## Soluble proteins of heated Caenorhabditis elegans lysate with and without added small heat shock proteins Hsp17, Hsp16.2 or Sip1 [1-192 of 384]

Whole-worm lysate from non-synchronized C. elegans lacking the small heat shock protein Hsp17 was heated at 37 °C for 90 min, either alone or with recombinant Hsp17, Hsp16.2 or Sip1. Aggregates were then pelleted by centrifugation, and the soluble supernatant was analysed. Small heat shock proteins are ATP-independent chaperones that bind unfolding proteins. Depending on the chaperone and its concentration, they can either keep these proteins in solution or co-aggregate with them into insoluble complexes.

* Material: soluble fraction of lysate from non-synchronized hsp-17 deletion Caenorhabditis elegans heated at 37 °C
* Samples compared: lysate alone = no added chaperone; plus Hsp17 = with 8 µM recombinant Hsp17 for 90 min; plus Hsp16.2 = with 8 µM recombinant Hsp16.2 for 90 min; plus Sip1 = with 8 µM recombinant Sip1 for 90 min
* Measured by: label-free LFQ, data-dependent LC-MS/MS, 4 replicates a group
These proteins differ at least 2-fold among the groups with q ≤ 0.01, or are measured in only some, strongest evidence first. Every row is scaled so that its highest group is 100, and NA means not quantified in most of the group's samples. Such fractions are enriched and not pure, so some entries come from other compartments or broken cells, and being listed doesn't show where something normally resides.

V-type proton ATPase 116 kDa subunit a 2 (vha-5): lysate alone = 100, plus Hsp17 = 62, plus Hsp16.2 = 98, plus Sip1 = 8; WD_REPEATS_REGION domain-containing protein (rbc-1): lysate alone = 100, plus Hsp17 = 46, plus Hsp16.2 = 92, plus Sip1 = 7; USO1 (Yeast transport protein) homolog (uso-1): lysate alone = 100, plus Hsp17 = 61, plus Hsp16.2 = 79, plus Sip1 = 10; UDP-N-acetylglucosamine--peptide N-acetylglucosaminyltransferase (ogt-1): lysate alone = 100, plus Hsp17 = 48, plus Hsp16.2 = 97, plus Sip1 = 10; DNA polymerase V (CELE_K04C2.2): lysate alone = 100, plus Hsp17 = 12, plus Hsp16.2 = 86, plus Sip1 = 9; N-terminal acetyltransferase B complex subunit NAA25 homolog (cra-1): lysate alone = 91, plus Hsp17 = 54, plus Hsp16.2 = 100, plus Sip1 = 14; Purple acid phosphatase (papl-1): lysate alone = 18, plus Hsp17 = 25, plus Hsp16.2 = 18, plus Sip1 = 100; Complex I-B14.7 (B0491.5): lysate alone = 90, plus Hsp17 = 69, plus Hsp16.2 = 100, plus Sip1 = 11; Skp1-related protein (skr-4): lysate alone = 26, plus Hsp17 = 63, plus Hsp16.2 = 73, plus Sip1 = 100; Fatty Acid CoA Synthetase family (acs-22): lysate alone = 100, plus Hsp17 = 46, plus Hsp16.2 = 84, plus Sip1 = 17; ANK_REP_REGION domain-containing protein (CELE_F22G12.4): lysate alone = 100, plus Hsp17 = 48, plus Hsp16.2 = 92, plus Sip1 = 15; Dynein heavy chain, cytoplasmic (dhc-1): lysate alone = 96, plus Hsp17 = 69, plus Hsp16.2 = 100, plus Sip1 = 19; Multidrug resistance-associated protein 5 (mrp-5): lysate alone = 98, plus Hsp17 = 77, plus Hsp16.2 = 100, plus Sip1 = 16; Delta(12) fatty acid desaturase fat-2 (fat-2): lysate alone = 63, plus Hsp17 = 70, plus Hsp16.2 = 100, plus Sip1 = 18; Proton-translocating NAD(P)(+) transhydrogenase (nnt-1): lysate alone = 100, plus Hsp17 = 18, plus Hsp16.2 = 67, plus Sip1 = 9; J domain-containing protein (rme-8): lysate alone = 100, plus Hsp17 = 46, plus Hsp16.2 = 48, plus Sip1 = 13; DNA-directed RNA polymerase I subunit RPA2 homolog (rpoa-2): lysate alone = 100, plus Hsp17 = 47, plus Hsp16.2 = 82, plus Sip1 = 12; HotDog ACOT-type domain-containing protein (CELE_T07D3.9): lysate alone = 100, plus Hsp17 = 25, plus Hsp16.2 = 37, plus Sip1 = 10; V-type proton ATPase 116 kDa subunit a 1 (unc-32): lysate alone = 100, plus Hsp17 = 31, plus Hsp16.2 = 77, plus Sip1 = 14; UDP-glucuronosyltransferase (ugt-62): lysate alone = 100, plus Hsp17 = 65, plus Hsp16.2 = 88, plus Sip1 = 22; Dynactin subunit 1 (dnc-1): lysate alone = 85, plus Hsp17 = 19, plus Hsp16.2 = 100, plus Sip1 = 21; Complex I-ESSS (CELE_F42G8.10): lysate alone = 96, plus Hsp17 = 49, plus Hsp16.2 = 100, plus Sip1 = 28; Leucyl-tRNA synthetase (lrs-2): lysate alone = 41, plus Hsp17 = 77, plus Hsp16.2 = 15, plus Sip1 = 100; Intron-binding protein aquarius (emb-4): lysate alone = 100, plus Hsp17 = 47, plus Hsp16.2 = 99, plus Sip1 = 25; ACaD (ACAD, acyl-CoA Dehydrogenase) Sequence homolog (acds-10): lysate alone = 87, plus Hsp17 = 35, plus Hsp16.2 = 100, plus Sip1 = 26; Mitochondrial dicarboxylate carrier (slc-25a10): lysate alone = 94, plus Hsp17 = 62, plus Hsp16.2 = 100, plus Sip1 = 18; NAD(P)-bd_dom domain-containing protein (CELE_Y71G12B.6): lysate alone = 70, plus Hsp17 = 29, plus Hsp16.2 = 62, plus Sip1 = 100; Ubiquitin carboxyl-terminal hydrolase usp-48 (usp-48): lysate alone = 89, plus Hsp17 = 21, plus Hsp16.2 = 91, plus Sip1 = 100; 4-alpha-glucanotransferase (agl-1): lysate alone = 84, plus Hsp17 = 99, plus Hsp16.2 = 100, plus Sip1 = 37.
Serine/threonine-protein kinase tousled-like 1 (tlk-1): lysate alone = 100, plus Hsp17 = 46, plus Hsp16.2 = 86, plus Sip1 = 27; Bifunctional glyoxylate cycle protein (icl-1): lysate alone = 94, plus Hsp17 = 78, plus Hsp16.2 = 100, plus Sip1 = 44; E3 ubiquitin-protein ligase hecd-1 (hecd-1): lysate alone = 87, plus Hsp17 = 74, plus Hsp16.2 = 100, plus Sip1 = 29; TOG domain-containing protein (gcn-1): lysate alone = 100, plus Hsp17 = 77, plus Hsp16.2 = 99, plus Sip1 = 30; Endoribonuclease endu-1 (endu-1): lysate alone = 71, plus Hsp17 = 69, plus Hsp16.2 = 100, plus Sip1 = 29; N-alpha-acetyltransferase 16, NatA auxiliary subunit (hpo-29): lysate alone = 95, plus Hsp17 = 59, plus Hsp16.2 = 100, plus Sip1 = 27; ABC transmembrane type-1 domain-containing protein (haf-9): lysate alone = 96, plus Hsp17 = 77, plus Hsp16.2 = 100, plus Sip1 = 37; Probable methionine synthase (metr-1): lysate alone = 100, plus Hsp17 = 73, plus Hsp16.2 = 97, plus Sip1 = 29; Chromatin-remodeling complex ATPase chain isw-1 (isw-1): lysate alone = 100, plus Hsp17 = 21, plus Hsp16.2 = 91, plus Sip1 = 32; Probable tRNA N6-adenosine threonylcarbamoyltransferase (CELE_Y71H2AM.1): lysate alone = 80, plus Hsp17 = 19, plus Hsp16.2 = 100, plus Sip1 = 28; NADH dehydrogenase [ubiquinone] 1 beta subcomplex subunit 8, mitochondrial (CELE_Y51H1A.3): lysate alone = 100, plus Hsp17 = 64, plus Hsp16.2 = 86, plus Sip1 = 22; 2-oxoglutarate dehydrogenase, mitochondrial (ogdh-1): lysate alone = 88, plus Hsp17 = 78, plus Hsp16.2 = 100, plus Sip1 = 45; Aldo_ket_red domain-containing protein (C01G5.5): lysate alone = 80, plus Hsp17 = 58, plus Hsp16.2 = 100, plus Sip1 = 24; Tubulin gamma chain (tbg-1): lysate alone = 100, plus Hsp17 = 61, plus Hsp16.2 = 94, plus Sip1 = 25; Probable clathrin heavy chain 1 (chc-1): lysate alone = 94, plus Hsp17 = 70, plus Hsp16.2 = 100, plus Sip1 = 43; AP-1 complex subunit gamma (apg-1): lysate alone = 97, plus Hsp17 = 72, plus Hsp16.2 = 100, plus Sip1 = 35; Probable voltage-dependent anion-selective channel (vdac-1): lysate alone = 93, plus Hsp17 = 72, plus Hsp16.2 = 100, plus Sip1 = 46; Gln-synt_C domain-containing protein (gln-1): lysate alone = 70, plus Hsp17 = 66, plus Hsp16.2 = 100, plus Sip1 = 21; Pyruvate carboxylase 1 (pyc-1): lysate alone = 92, plus Hsp17 = 77, plus Hsp16.2 = 100, plus Sip1 = 47; Putative neurobeachin homolog (sel-2): lysate alone = 98, plus Hsp17 = 61, plus Hsp16.2 = 100, plus Sip1 = 28; VWFA domain-containing protein (vwa-8): lysate alone = 95, plus Hsp17 = 53, plus Hsp16.2 = 100, plus Sip1 = 30; Nuclear pore protein (npp-13): lysate alone = 91, plus Hsp17 = 89, plus Hsp16.2 = 100, plus Sip1 = 36; 3-oxoacyl-[acyl-carrier-protein] reductase (fasn-1): lysate alone = 87, plus Hsp17 = 87, plus Hsp16.2 = 100, plus Sip1 = 45; Dynamin-1-like protein drp-1 (drp-1): lysate alone = 80, plus Hsp17 = 61, plus Hsp16.2 = 100, plus Sip1 = 31; Beta-Casp domain-containing protein (ints-9): lysate alone = 23, plus Hsp17 = 100, plus Hsp16.2 = 45, plus Sip1 = 23; BPTI/Kunitz inhibitor domain-containing protein (CELE_T21D12.12): lysate alone = 81, plus Hsp17 = 100, plus Hsp16.2 = 82, plus Sip1 = 38; Phosphotransferase (hxk-2): lysate alone = 89, plus Hsp17 = 69, plus Hsp16.2 = 100, plus Sip1 = 27; Probable acyl-coenzyme A oxidase acox-1.5 (acox-1.5): lysate alone = 96, plus Hsp17 = 90, plus Hsp16.2 = 100, plus Sip1 = 37; Large ribosomal subunit protein uL29 (rpl-35): lysate alone = 68, plus Hsp17 = 46, plus Hsp16.2 = 61, plus Sip1 = 100.
V-type proton ATPase subunit (vha-16): lysate alone = 78, plus Hsp17 = 70, plus Hsp16.2 = 100, plus Sip1 = 37; Thioredoxin domain-containing protein (CELE_W01B11.6): lysate alone = 22, plus Hsp17 = 88, plus Hsp16.2 = 65, plus Sip1 = 100; Large ribosomal subunit protein uL3 (rpl-3): lysate alone = 67, plus Hsp17 = 45, plus Hsp16.2 = 59, plus Sip1 = 100; DNA damage-binding protein 1 (ddb-1): lysate alone = 84, plus Hsp17 = 33, plus Hsp16.2 = 64, plus Sip1 = 100; MOSC domain-containing protein (CELE_F22B8.7): lysate alone = 96, plus Hsp17 = 68, plus Hsp16.2 = 100, plus Sip1 = 36; Delta(9)-fatty-acid desaturase fat-5 (fat-5): lysate alone = 100, plus Hsp17 = 28, plus Hsp16.2 = 88, plus Sip1 = 45; DNA-directed RNA polymerase subunit (rpoa-1): lysate alone = 100, plus Hsp17 = 59, plus Hsp16.2 = 90, plus Sip1 = 36; COesterase domain-containing protein (cest-25): lysate alone = 98, plus Hsp17 = 71, plus Hsp16.2 = 100, plus Sip1 = 38; Methyltranfer_dom domain-containing protein (C01B10.8): lysate alone = 84, plus Hsp17 = 63, plus Hsp16.2 = 100, plus Sip1 = 27; TspO/MBR family protein (C41G7.9): lysate alone = 89, plus Hsp17 = 66, plus Hsp16.2 = 100, plus Sip1 = 37; Dimethylaniline monooxygenase (fmo-2): lysate alone = 88, plus Hsp17 = 88, plus Hsp16.2 = 100, plus Sip1 = 35; Proteasome activator complex subunit 4 (C14C10.5): lysate alone = 100, plus Hsp17 = 76, plus Hsp16.2 = 95, plus Sip1 = 37; DNA-directed RNA polymerase II subunit RPB2 (rpb-2): lysate alone = 100, plus Hsp17 = 79, plus Hsp16.2 = 92, plus Sip1 = 43; DeHydrogenases, Short chain (dhs-2): lysate alone = 100, plus Hsp17 = 60, plus Hsp16.2 = 89, plus Sip1 = 30; BMERB domain-containing protein (CELE_Y54G2A.41): lysate alone = 24, plus Hsp17 = 100, plus Hsp16.2 = 26, plus Sip1 = 23; Monoglyceride lipase faah-4 (faah-4): lysate alone = 97, plus Hsp17 = 53, plus Hsp16.2 = 100, plus Sip1 = 23; Secreted protein (CELE_T12D8.5): lysate alone = 24, plus Hsp17 = 99, plus Hsp16.2 = 27, plus Sip1 = 100; DNA replication licensing factor MCM7 (mcm-7): lysate alone = 94, plus Hsp17 = 76, plus Hsp16.2 = 100, plus Sip1 = 30; SLY1 homolog (sly-1): lysate alone = 88, plus Hsp17 = 100, plus Hsp16.2 = 85, plus Sip1 = 38; Small ribosomal subunit protein uS4 (rps-9): lysate alone = 71, plus Hsp17 = 47, plus Hsp16.2 = 56, plus Sip1 = 100; DNA-directed RNA polymerase II subunit RPB1 (ama-1): lysate alone = 100, plus Hsp17 = 79, plus Hsp16.2 = 98, plus Sip1 = 44; Ground-like domain-containing protein (grd-3): lysate alone = 81, plus Hsp17 = 76, plus Hsp16.2 = 100, plus Sip1 = 42; Glycogen [starch] synthase (gsy-1): lysate alone = 85, plus Hsp17 = 76, plus Hsp16.2 = 100, plus Sip1 = 46; RNA Binding Motif protein homolog (rbm-34): lysate alone = 37, plus Hsp17 = 29, plus Hsp16.2 = 29, plus Sip1 = 100; Mitochondrial import inner membrane translocase subunit Tim21 (CELE_F32A11.1): lysate alone = 100, plus Hsp17 = 48, plus Hsp16.2 = 99, plus Sip1 = 38; Molybdopterin molybdenumtransferase (moc-1): lysate alone = 96, plus Hsp17 = 77, plus Hsp16.2 = 100, plus Sip1 = 22; Large ribosomal subunit protein eL39 (rpl-39): lysate alone = 70, plus Hsp17 = 55, plus Hsp16.2 = 44, plus Sip1 = 100; Ribosome production factor 2 homolog (Y54E10A.10): lysate alone = 83, plus Hsp17 = 38, plus Hsp16.2 = 71, plus Sip1 = 100; ATP synthase F(0) complex subunit B2, mitochondrial (asb-2): lysate alone = 87, plus Hsp17 = 75, plus Hsp16.2 = 100, plus Sip1 = 48.
SCY1 Like pseudokinase (scyl-1): lysate alone = 97, plus Hsp17 = 39, plus Hsp16.2 = 100, plus Sip1 = 25; Large ribosomal subunit protein eL13 (rpl-13): lysate alone = 75, plus Hsp17 = 49, plus Hsp16.2 = 64, plus Sip1 = 100; Probable 3-hydroxyisobutyrate dehydrogenase, mitochondrial (B0250.5): lysate alone = 90, plus Hsp17 = 80, plus Hsp16.2 = 100, plus Sip1 = 50; WD_REPEATS_REGION domain-containing protein (sec-31): lysate alone = 100, plus Hsp17 = 74, plus Hsp16.2 = 87, plus Sip1 = 31; Phosphate carrier protein, mitochondrial (F01G4.6): lysate alone = 97, plus Hsp17 = 70, plus Hsp16.2 = 100, plus Sip1 = 41; Lysophospholipid acyltransferase 5 (mboa-6): lysate alone = 89, plus Hsp17 = 94, plus Hsp16.2 = 100, plus Sip1 = 24; AP-2 complex subunit alpha (apa-2): lysate alone = 93, plus Hsp17 = 100, plus Hsp16.2 = 99, plus Sip1 = 47; Multifunctional fusion protein (alh-6): lysate alone = 90, plus Hsp17 = 77, plus Hsp16.2 = 100, plus Sip1 = 45; Large ribosomal subunit protein eL42 (rpl-36A): lysate alone = 79, plus Hsp17 = 46, plus Hsp16.2 = 66, plus Sip1 = 100; Sensory AXon guidance (sax-2): lysate alone = 47, plus Hsp17 = 65, plus Hsp16.2 = 39, plus Sip1 = 100; Calcium-transporting ATPase (sca-1): lysate alone = 96, plus Hsp17 = 75, plus Hsp16.2 = 100, plus Sip1 = 48; Embryonic developmental protein tofu-6 (tofu-6): lysate alone = 95, plus Hsp17 = 41, plus Hsp16.2 = 100, plus Sip1 = 31; Putative hydroxypyruvate isomerase (C05D11.5): lysate alone = 100, plus Hsp17 = 69, plus Hsp16.2 = 80, plus Sip1 = 36; Cullin-1 (cul-1): lysate alone = 91, plus Hsp17 = 35, plus Hsp16.2 = 100, plus Sip1 = 21; Small Nuclear RNA (snRNA) Associated protein (sna-2): lysate alone = 76, plus Hsp17 = 24, plus Hsp16.2 = 52, plus Sip1 = 100; Cytochrome b (ctb-1): lysate alone = 96, plus Hsp17 = 32, plus Hsp16.2 = 100, plus Sip1 = 25; phosphoglucomutase (alpha-D-glucose-1,6-bisphosphate-dependent) (CELE_R05F9.6): lysate alone = 91, plus Hsp17 = 74, plus Hsp16.2 = 100, plus Sip1 = 48; Yeast SEC homolog (sec-24.2): lysate alone = 85, plus Hsp17 = 76, plus Hsp16.2 = 100, plus Sip1 = 21; ANK_REP_REGION domain-containing protein (CELE_Y67A10A.3): lysate alone = 20, plus Hsp17 = 80, plus Hsp16.2 = 25, plus Sip1 = 100; ATP-dependent Clp protease ATP-binding subunit clpX-like, mitochondrial (CELE_D2030.2): lysate alone = 96, plus Hsp17 = 69, plus Hsp16.2 = 100, plus Sip1 = 33; Large ribosomal subunit protein uL23B (rpl-23A.2): lysate alone = 73, plus Hsp17 = 48, plus Hsp16.2 = 64, plus Sip1 = 100; Adipocyte plasma membrane-associated protein (CELE_T12G3.4): lysate alone = 100, plus Hsp17 = 87, plus Hsp16.2 = 96, plus Sip1 = 40; Acyl CoA DeHydrogenase (acdh-1): lysate alone = 91, plus Hsp17 = 87, plus Hsp16.2 = 100, plus Sip1 = 48; Poly [ADP-ribose] polymerase tankyrase (tank-1): lysate alone = 100, plus Hsp17 = 47, plus Hsp16.2 = 83, plus Sip1 = 35; Peptidase_M16 domain-containing protein (ucr-2.3): lysate alone = 91, plus Hsp17 = 65, plus Hsp16.2 = 100, plus Sip1 = 39; Calpain clp-4 (clp-4): lysate alone = 41, plus Hsp17 = 49, plus Hsp16.2 = 48, plus Sip1 = 100; Ribosome biogenesis protein BRX1 homolog (K12H4.3): lysate alone = 60, plus Hsp17 = 41, plus Hsp16.2 = 59, plus Sip1 = 100; ATP-dependent 6-phosphofructokinase 1 (pfk-1.1): lysate alone = 86, plus Hsp17 = 70, plus Hsp16.2 = 100, plus Sip1 = 48; WD_REPEATS_REGION domain-containing protein (cpf-1): lysate alone = 100, plus Hsp17 = 70, plus Hsp16.2 = 93, plus Sip1 = 40.
Probable ornithine aminotransferase, mitochondrial (oatr-1): lysate alone = 88, plus Hsp17 = 74, plus Hsp16.2 = 100, plus Sip1 = 48; Exportin-2 (xpo-2): lysate alone = 88, plus Hsp17 = 65, plus Hsp16.2 = 100, plus Sip1 = 40; Multifunctional protein pyr-1 (pyr-1): lysate alone = 100, plus Hsp17 = 92, plus Hsp16.2 = 97, plus Sip1 = 46; Large ribosomal subunit protein eL28 (rpl-28): lysate alone = 62, plus Hsp17 = 47, plus Hsp16.2 = 50, plus Sip1 = 100; Dolichol-phosphate mannosyltransferase subunit 1 (dpm-1): lysate alone = 100, plus Hsp17 = 33, plus Hsp16.2 = 96, plus Sip1 = 32; Tubulin beta chain (ben-1): lysate alone = 83, plus Hsp17 = 73, plus Hsp16.2 = 100, plus Sip1 = 47; NTP_transferase domain-containing protein (CELE_Y47D9A.1): lysate alone = 100, plus Hsp17 = 45, plus Hsp16.2 = 90, plus Sip1 = 33; Ubiquitin-like protease 2 (ulp-2): lysate alone = 100, plus Hsp17 = 32, plus Hsp16.2 = 75, plus Sip1 = 72; Histone 24 (his-24): lysate alone = 56, plus Hsp17 = 41, plus Hsp16.2 = 53, plus Sip1 = 100; Probable ADP-dependent glucokinase (C50D2.7): lysate alone = 96, plus Hsp17 = 38, plus Hsp16.2 = 100, plus Sip1 = 25; NADH-ubiquinone oxidoreductase chain 1 (nduo-1): lysate alone = 100, plus Hsp17 = NA, plus Hsp16.2 = 91, plus Sip1 = 19; K+/Cl-Cotransporter (kcc-1): lysate alone = 100, plus Hsp17 = 29, plus Hsp16.2 = 33, plus Sip1 = 17; Ribosome biogenesis regulatory protein homolog (rrsr-1): lysate alone = 75, plus Hsp17 = 33, plus Hsp16.2 = 68, plus Sip1 = 100; ATP-dependent dihydroxyacetone kinase (CELE_W02H5.8): lysate alone = 68, plus Hsp17 = 67, plus Hsp16.2 = 47, plus Sip1 = 100; Proteasome component Ecm29 N-terminal domain-containing protein (CELE_D2045.2): lysate alone = 100, plus Hsp17 = 52, plus Hsp16.2 = 99, plus Sip1 = 30; V-type proton ATPase 16 kDa proteolipid subunit c 3 (vha-2): lysate alone = 91, plus Hsp17 = 100, plus Hsp16.2 = 99, plus Sip1 = 40; 26S proteasome regulatory subunit 7 (rpt-1): lysate alone = 85, plus Hsp17 = 76, plus Hsp16.2 = 100, plus Sip1 = 49; Probable exosome complex exonuclease RRP44 (dis-3): lysate alone = 95, plus Hsp17 = 80, plus Hsp16.2 = 100, plus Sip1 = 34; Large ribosomal subunit protein uL13 (rpl-13A): lysate alone = 68, plus Hsp17 = 49, plus Hsp16.2 = 59, plus Sip1 = 100; Cap-specific mRNA (nucleoside-2'-O-)-methyltransferase 1 (cmtr-1): lysate alone = 100, plus Hsp17 = 40, plus Hsp16.2 = 74, plus Sip1 = 19; Venom polypeptide (CELE_Y47A7.2): lysate alone = 53, plus Hsp17 = 58, plus Hsp16.2 = 34, plus Sip1 = 100; Large ribosomal subunit protein eL15 (rpl-15): lysate alone = 69, plus Hsp17 = 45, plus Hsp16.2 = 60, plus Sip1 = 100; Tubulin beta chain (tbb-6): lysate alone = 100, plus Hsp17 = 64, plus Hsp16.2 = 99, plus Sip1 = 31; Fatty Acid CoA Synthetase family (acs-21): lysate alone = 90, plus Hsp17 = 67, plus Hsp16.2 = 100, plus Sip1 = 28; Large ribosomal subunit protein uL22 (rpl-17): lysate alone = 74, plus Hsp17 = 47, plus Hsp16.2 = 58, plus Sip1 = 100; 26S proteasome non-ATPase regulatory subunit 6 (rpn-7): lysate alone = 94, plus Hsp17 = 83, plus Hsp16.2 = 100, plus Sip1 = 50; Tubulin beta-1 chain (mec-7): lysate alone = 93, plus Hsp17 = 78, plus Hsp16.2 = 100, plus Sip1 = 49; COP9 signalosome complex subunit 1 (csn-1): lysate alone = 81, plus Hsp17 = 75, plus Hsp16.2 = 100, plus Sip1 = 44; Cytochrome c 2.1 (cyc-2.1): lysate alone = 58, plus Hsp17 = 88, plus Hsp16.2 = 50, plus Sip1 = 100.
ADF-H domain-containing protein (CELE_Y50D7A.10): lysate alone = 74, plus Hsp17 = 93, plus Hsp16.2 = 27, plus Sip1 = 100; Glucose-methanol-choline oxidoreductase N-terminal domain-containing protein (C34C6.4): lysate alone = 95, plus Hsp17 = 100, plus Hsp16.2 = 93, plus Sip1 = 39; GRASP55_65 domain-containing protein (CELE_Y42H9AR.1): lysate alone = 100, plus Hsp17 = 40, plus Hsp16.2 = 84, plus Sip1 = 93; Uncharacterized GTP-binding protein C02F5.3 (C02F5.3): lysate alone = 100, plus Hsp17 = 44, plus Hsp16.2 = 91, plus Sip1 = 25; FHA domain-containing protein (C49A9.9): lysate alone = 80, plus Hsp17 = 33, plus Hsp16.2 = 68, plus Sip1 = 100; Importin N-terminal domain-containing protein (xpo-1): lysate alone = 95, plus Hsp17 = 68, plus Hsp16.2 = 100, plus Sip1 = 47; TPR_REGION domain-containing protein (unc-45): lysate alone = 87, plus Hsp17 = 53, plus Hsp16.2 = 100, plus Sip1 = 42; Elongator complex protein 1 (elpc-1): lysate alone = 100, plus Hsp17 = 92, plus Hsp16.2 = 75, plus Sip1 = 36; Structural maintenance of chromosomes protein 4 (smc-4): lysate alone = NA, plus Hsp17 = 25, plus Hsp16.2 = 100, plus Sip1 = NA; Arginyl-tRNA--protein transferase 1 (ate-1): lysate alone = 77, plus Hsp17 = 100, plus Hsp16.2 = 37, plus Sip1 = 45; Protein farnesyltransferase subunit beta (fntb-1): lysate alone = 79, plus Hsp17 = 75, plus Hsp16.2 = 100, plus Sip1 = 34; SERPIN domain-containing protein (srp-6): lysate alone = 99, plus Hsp17 = 87, plus Hsp16.2 = 100, plus Sip1 = 47; SYF pre-mRNA splicing factor homolog (syf-1): lysate alone = 83, plus Hsp17 = 63, plus Hsp16.2 = 100, plus Sip1 = 31; 60S ribosomal protein L32 (rpl-32): lysate alone = 71, plus Hsp17 = 50, plus Hsp16.2 = 71, plus Sip1 = 100; 40S ribosomal protein S29 (rps-29): lysate alone = 69, plus Hsp17 = 100, plus Hsp16.2 = 69, plus Sip1 = 45; 2O16 (2O16): lysate alone = 71, plus Hsp17 = 39, plus Hsp16.2 = 55, plus Sip1 = 100; KASH (Klarsicht/ANC-1/Syne Homology) Domain Protein (kdp-1): lysate alone = 83, plus Hsp17 = 75, plus Hsp16.2 = 100, plus Sip1 = 47; AB hydrolase-1 domain-containing protein (CELE_Y73C8B.3): lysate alone = 100, plus Hsp17 = 37, plus Hsp16.2 = 73, plus Sip1 = 29; Serine/threonine-protein phosphatase 2A catalytic subunit (let-92): lysate alone = 88, plus Hsp17 = 95, plus Hsp16.2 = 100, plus Sip1 = 49; Chondroitin proteoglycan 3 (cpg-3): lysate alone = 49, plus Hsp17 = 100, plus Hsp16.2 = 79, plus Sip1 = 30; p-GlycoProtein related (pgp-2): lysate alone = 82, plus Hsp17 = 29, plus Hsp16.2 = 100, plus Sip1 = 69; Cytochrome OXidase assembly protein (cox-4): lysate alone = 76, plus Hsp17 = 80, plus Hsp16.2 = 100, plus Sip1 = 43; ANK_REP_REGION domain-containing protein (CELE_T16G1.9): lysate alone = 96, plus Hsp17 = 53, plus Hsp16.2 = 100, plus Sip1 = 29; RRM domain-containing protein (pabp-2): lysate alone = 52, plus Hsp17 = 70, plus Hsp16.2 = 47, plus Sip1 = 100; Aldo_ket_red domain-containing protein (CELE_K07C5.2): lysate alone = 93, plus Hsp17 = 83, plus Hsp16.2 = 100, plus Sip1 = 48; Palmitoyl-protein thioesterase 1 (ppt-1): lysate alone = 97, plus Hsp17 = 72, plus Hsp16.2 = 100, plus Sip1 = 33; COX6C domain-containing protein (cox-6c): lysate alone = 85, plus Hsp17 = 87, plus Hsp16.2 = 100, plus Sip1 = 42; Target of rapamycin homolog (let-363): lysate alone = 69, plus Hsp17 = 32, plus Hsp16.2 = 100, plus Sip1 = 21; Huntington interacting protein related 1 (hipr-1): lysate alone = 83, plus Hsp17 = 69, plus Hsp16.2 = 100, plus Sip1 = 44.
Gelsolin-like protein 1 (gsnl-1): lysate alone = 100, plus Hsp17 = 63, plus Hsp16.2 = 99, plus Sip1 = 31; Electron transfer flavoprotein-ubiquinone oxidoreductase, mitochondrial (let-721): lysate alone = 94, plus Hsp17 = 72, plus Hsp16.2 = 100, plus Sip1 = 48; Pumilio domain-containing protein 12 (puf-12): lysate alone = 100, plus Hsp17 = 29, plus Hsp16.2 = 57, plus Sip1 = 40; Ribonucleoside-diphosphate reductase large subunit (rnr-1): lysate alone = 95, plus Hsp17 = 74, plus Hsp16.2 = 100, plus Sip1 = 44; Actin-Related Proteins (arp-1): lysate alone = 88, plus Hsp17 = 82, plus Hsp16.2 = 100, plus Sip1 = 49; Probable very-long-chain enoyl-CoA reductase art-1 (art-1): lysate alone = 100, plus Hsp17 = 81, plus Hsp16.2 = 97, plus Sip1 = 49; Cullin-2 (cul-2): lysate alone = 95, plus Hsp17 = 68, plus Hsp16.2 = 100, plus Sip1 = 32; Probable 2-oxoadipate dehydrogenase complex component E1 homolog (ogdh-2): lysate alone = 84, plus Hsp17 = 68, plus Hsp16.2 = 100, plus Sip1 = 34; Transmembrane 9 superfamily member (CELE_Y41D4A.4): lysate alone = 100, plus Hsp17 = 61, plus Hsp16.2 = 83, plus Sip1 = 36; ELongator complex Protein Component (elpc-2): lysate alone = 100, plus Hsp17 = 59, plus Hsp16.2 = 90, plus Sip1 = 34; Probable phosphoribosylformylglycinamidine synthase (pfas-1): lysate alone = 100, plus Hsp17 = 87, plus Hsp16.2 = 100, plus Sip1 = 46; GB1/RHD3-type G domain-containing protein (atln-1): lysate alone = 96, plus Hsp17 = 79, plus Hsp16.2 = 100, plus Sip1 = 47; PIPK domain-containing protein (ppk-1): lysate alone = 99, plus Hsp17 = 76, plus Hsp16.2 = 100, plus Sip1 = 40; Nuclear protein localization protein 4 homolog 1 (npl-4.1): lysate alone = 81, plus Hsp17 = 79, plus Hsp16.2 = 100, plus Sip1 = 41; Ferritin (ftn-1): lysate alone = 49, plus Hsp17 = 65, plus Hsp16.2 = 53, plus Sip1 = 100; Plug_translocon domain-containing protein (sec-61.a): lysate alone = 98, plus Hsp17 = 79, plus Hsp16.2 = 100, plus Sip1 = 46; BCAS3 WD40 domain-containing protein (CELE_F56C9.10): lysate alone = 67, plus Hsp17 = 70, plus Hsp16.2 = 42, plus Sip1 = 100; NADH Ubiquinone Oxidoreductase (nuo-3): lysate alone = 100, plus Hsp17 = 40, plus Hsp16.2 = 94, plus Sip1 = 49.

Several large membrane and cytoskeletal proteins drop sharply in the soluble fraction when Sip1 is added, and often partly when Hsp17 is added. Examples are the V-ATPase a subunits vha-5 and unc-32, cytoplasmic dynein heavy chain dhc-1 and uso-1. This fits these chaperones pulling client proteins into insoluble co-aggregates; Hsp16.2 leaves these proteins largely unchanged. A lower soluble level alone does not show where the missing protein went, so it is best read alongside the matching insoluble fraction.